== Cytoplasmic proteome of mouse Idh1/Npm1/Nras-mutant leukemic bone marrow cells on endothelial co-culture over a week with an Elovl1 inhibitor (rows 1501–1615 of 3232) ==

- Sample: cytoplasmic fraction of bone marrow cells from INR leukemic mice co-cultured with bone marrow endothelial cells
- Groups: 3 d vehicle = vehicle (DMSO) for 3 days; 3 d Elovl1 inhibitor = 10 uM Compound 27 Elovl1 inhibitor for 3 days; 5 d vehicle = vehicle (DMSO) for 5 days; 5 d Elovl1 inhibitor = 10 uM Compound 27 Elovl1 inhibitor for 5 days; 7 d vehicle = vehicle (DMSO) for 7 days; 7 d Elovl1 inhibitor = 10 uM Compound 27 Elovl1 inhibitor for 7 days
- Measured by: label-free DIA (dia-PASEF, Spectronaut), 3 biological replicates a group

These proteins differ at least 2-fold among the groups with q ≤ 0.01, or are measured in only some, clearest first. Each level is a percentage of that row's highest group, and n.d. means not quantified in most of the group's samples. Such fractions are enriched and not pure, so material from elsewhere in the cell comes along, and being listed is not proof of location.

gene,name,3 d vehicle,3 d Elovl1 inhibitor,5 d vehicle,5 d Elovl1 inhibitor,7 d vehicle,7 d Elovl1 inhibitor
Tfip11,Tuftelin-interacting protein 11,100,85,77,59,51,39
Kdm6a,Lysine-specific demethylase 6A,100,78,78,49,47,37
Hibadh,"3-hydroxyisobutyrate dehydrogenase, mitochondrial",51,73,100,61,31,35
Nhsl3,NHS-like protein 3,39,43,27,65,34,100
Txnip,Thioredoxin-interacting protein,40,47,63,65,93,100
Ctr9,RNA polymerase-associated protein CTR9 homolog,100,94,71,56,51,39
Acss1,"Acetyl-coenzyme A synthetase 2-like, mitochondrial",59,69,100,51,27,32
Mmp19,Matrix metalloproteinase-19,31,40,65,56,100,61
Mcee,"Methylmalonyl-CoA epimerase, mitochondrial",30,45,100,67,83,53
Afg1l,AFG1-like ATPase,100,14,n.d.,n.d.,n.d.,15
Nup37,Nucleoporin Nup37,100,95,71,61,50,42
Rasa4,Ras GTPase-activating protein 4,44,43,47,76,64,100
Ccnd3,G1/S-specific cyclin-D3,100,87,54,59,55,44
Ccnk,Cyclin-K,100,84,69,52,56,37
Gna15,Guanine nucleotide-binding protein subunit alpha-15,100,74,62,36,42,n.d.
Nup160,Nuclear pore complex protein Nup160,86,100,54,60,44,38
Fkbp4,Peptidyl-prolyl cis-trans isomerase FKBP4,100,94,82,70,74,43
Ndufa5,NADH dehydrogenase [ubiquinone] 1 alpha subcomplex subunit 5,21,39,20,38,20,100
Stard10,START domain-containing protein 10,100,74,81,51,74,34
Apex1,DNA repair nuclease/redox regulator APEX1,100,90,80,56,69,43
Tm9sf4,Transmembrane 9 superfamily member 4,34,44,44,66,73,100
Asrgl1,Isoaspartyl peptidase/L-asparaginase,100,62,91,49,81,41
Ube2e1,Ubiquitin-conjugating enzyme E2 E1,100,89,59,49,42,34
Pwp1,Periodic tryptophan protein 1 homolog,100,97,73,64,59,44
Kansl3,KAT8 regulatory NSL complex subunit 3,100,72,56,35,34,27
Tns1,Tensin-1,79,87,40,100,42,88
Hsf1,Heat shock factor protein 1,100,71,71,54,64,41
Rbm27,RNA-binding protein 27,100,76,78,50,56,35
Amd2/Amd1,S-adenosylmethionine decarboxylase proenzyme 2,99,100,34,51,55,71
Ly86,Lymphocyte antigen 86,37,43,32,72,49,100
Iars2,"Isoleucine--tRNA ligase, mitochondrial",77,93,100,62,27,58
Znf593,Zinc finger protein 593,92,100,65,63,54,37
IntS13,Integrator complex subunit 13,94,83,100,50,65,37
Slfn5,Schlafen family member 5,43,65,46,100,76,94
DSCC1,Sister chromatid cohesion protein DCC1,100,78,76,51,53,34
Zranb2,Zinc finger Ran-binding domain-containing protein 2,96,100,77,70,73,36
Fkbp5,Peptidyl-prolyl cis-trans isomerase FKBP5,100,92,92,58,82,47
Arid4b,AT-rich interactive domain-containing protein 4B,100,84,71,52,45,36
Tex10,Testis-expressed protein 10,100,91,86,51,63,40
Coro1c,Coronin-1C,46,42,51,56,77,100
P10404,MLV-related proviral Env polyprotein,45,91,30,83,36,100
Naip6,Baculoviral IAP repeat-containing protein 1f,41,52,56,98,75,100
Vdac2,Non-selective voltage-gated ion channel VDAC2,16,52,19,36,20,100
Arid5b,AT-rich interactive domain-containing protein 5B,100,61,75,41,38,35
Kifap3,Kinesin-associated protein 3,43,43,56,74,73,100
Aco2,"Aconitate hydratase, mitochondrial",56,76,100,59,34,39
Capn1,Calpain-1 catalytic subunit,56,48,79,73,100,84
Gtf3c4,General transcription factor 3C polypeptide 4,100,94,60,56,41,43
Hsh2d,Hematopoietic SH2 domain-containing protein,93,100,43,51,33,n.d.
Znf143,Zinc finger protein 143,100,87,40,44,33,45
Mzt2,Mitotic-spindle organizing protein 2,100,79,86,63,64,40
Nup107,Nuclear pore complex protein Nup107,98,100,67,68,60,44
Camk2d,Calcium/calmodulin-dependent protein kinase type II subunit delta,39,45,42,73,52,100
Ttc38,Tetratricopeptide repeat protein 38,58,47,78,64,100,79
Gga1,ADP-ribosylation factor-binding protein GGA1,49,44,74,72,100,99
Emg1,Ribosomal RNA small subunit methyltransferase NEP1,94,100,74,59,54,36
Ube2j1,Ubiquitin-conjugating enzyme E2 J1,27,44,36,51,52,100
Epb41l2,Band 4.1-like protein 2,47,62,62,99,100,95
Snw1,SNW domain-containing protein 1,100,73,72,47,50,39
Stat4,Signal transducer and activator of transcription 4,97,100,83,79,66,47
Pank1,Pantothenate kinase 1,100,91,71,69,60,41
Mier3,Mesoderm induction early response protein 3,100,94,71,55,46,35
Ncstn,Nicastrin,37,63,41,100,59,87
Gabarap,Gamma-aminobutyric acid receptor-associated protein,34,38,62,68,85,100
Ube2l3,Ubiquitin-conjugating enzyme E2 L3,56,45,66,70,89,100
Cgnl1,Cingulin-like protein 1,58,94,40,88,63,100
Cebpb,CCAAT/enhancer-binding protein beta,32,45,44,62,70,100
Atrx,Transcriptional regulator ATRX,97,100,58,63,41,43
Psmc3ip,Homologous-pairing protein 2 homolog,100,82,65,31,27,n.d.
Lyl1,Protein lyl-1,100,88,34,32,13,21
Myh9,Myosin-9,53,49,69,82,98,100
Smarcal1,SWI/SNF-related matrix-associated actin-dependent regulator of chromatin subfamily A-like protein 1,100,60,98,45,71,41
Ifih1,Interferon-induced helicase C domain-containing protein 1,46,50,51,94,81,100
Wdr3,WD repeat-containing protein 3,85,100,62,45,47,34
Dusp23,Dual specificity protein phosphatase 23,50,44,67,77,88,100
Ing5,Inhibitor of growth protein 5,87,100,40,39,31,n.d.
Atm,Serine-protein kinase ATM,100,96,45,51,33,33
Rad54b,DNA repair and recombination protein RAD54B,96,100,59,40,36,30
Arpc5,Actin-related protein 2/3 complex subunit 5,53,46,65,77,100,94
Wdr18,WD repeat-containing protein 18,100,95,80,53,61,42
Tlr4,Toll-like receptor 4,35,20,43,69,93,100
Kdm3b,Lysine-specific demethylase 3B,100,72,77,47,59,44
Arnt,Aryl hydrocarbon receptor nuclear translocator,100,75,72,52,44,38
Gemin5,Gem-associated protein 5,100,89,77,62,66,44
Tarbp1,tRNA (guanosine(18)-2'-O)-methyltransferase TARBP1,100,98,70,76,62,46
Ythdc1,YTH domain-containing protein 1,54,49,61,35,100,58
Nup85,Nuclear pore complex protein Nup85,92,100,56,54,44,38
Gosr1,Golgi SNAP receptor complex member 1,36,42,38,53,56,100
Hnrnpll,Heterogeneous nuclear ribonucleoprotein L-like,44,43,68,50,92,100
Rab24,Ras-related protein Rab-24,45,46,82,70,100,71
Dek,Protein DEK,100,67,67,46,48,31
Kdm4a,Lysine-specific demethylase 4A,100,77,81,64,54,42
Mpg,DNA-3-methyladenine glycosylase,100,89,45,49,35,43
Znfx1,NFX1-type zinc finger-containing protein 1,48,64,51,98,75,100
Gemin6,Gem-associated protein 6,100,91,86,64,69,44
Sin3b,Paired amphipathic helix protein Sin3b,100,88,68,61,43,39
Snrpd3,Small nuclear ribonucleoprotein Sm D3,100,98,87,60,58,33
Plekhm3,Pleckstrin homology domain-containing family M member 3,25,39,24,100,32,91
Tonsl,Tonsoku-like protein,100,83,84,59,55,40
Lasp1,LIM and SH3 domain protein 1,36,29,39,58,59,100
Cyrib,CYFIP-related Rac1 interactor B,55,46,80,63,100,72
Glipr2,Golgi-associated plant pathogenesis-related protein 1,44,49,76,71,100,75
Nt5e,5'-nucleotidase,53,41,90,61,100,52
Lrrfip2,Leucine-rich repeat flightless-interacting protein 2,49,47,47,73,77,100
Saal1,Protein SAAL1,100,81,91,62,73,45
Dhrs11,Dehydrogenase/reductase SDR family member 11,49,45,56,78,83,100
Snrpd2,Small nuclear ribonucleoprotein Sm D2,100,93,82,55,50,39
Ctso,Cathepsin O,34,46,54,81,64,100
Ppcdc,Phosphopantothenoylcysteine decarboxylase,42,36,47,59,58,100
Arhgef10l,Rho guanine nucleotide exchange factor 10-like protein,48,53,71,94,100,99
Nup43,Nucleoporin Nup43,100,99,70,64,51,39
Isg20l2,Interferon-stimulated 20 kDa exonuclease-like 2,100,59,89,30,78,43
Cdk14,Cyclin-dependent kinase 14,21,22,20,60,43,100
Morc3,MORC family CW-type zinc finger protein 3,100,90,55,54,48,39
Smc1a,Structural maintenance of chromosomes protein 1A,100,84,61,53,48,40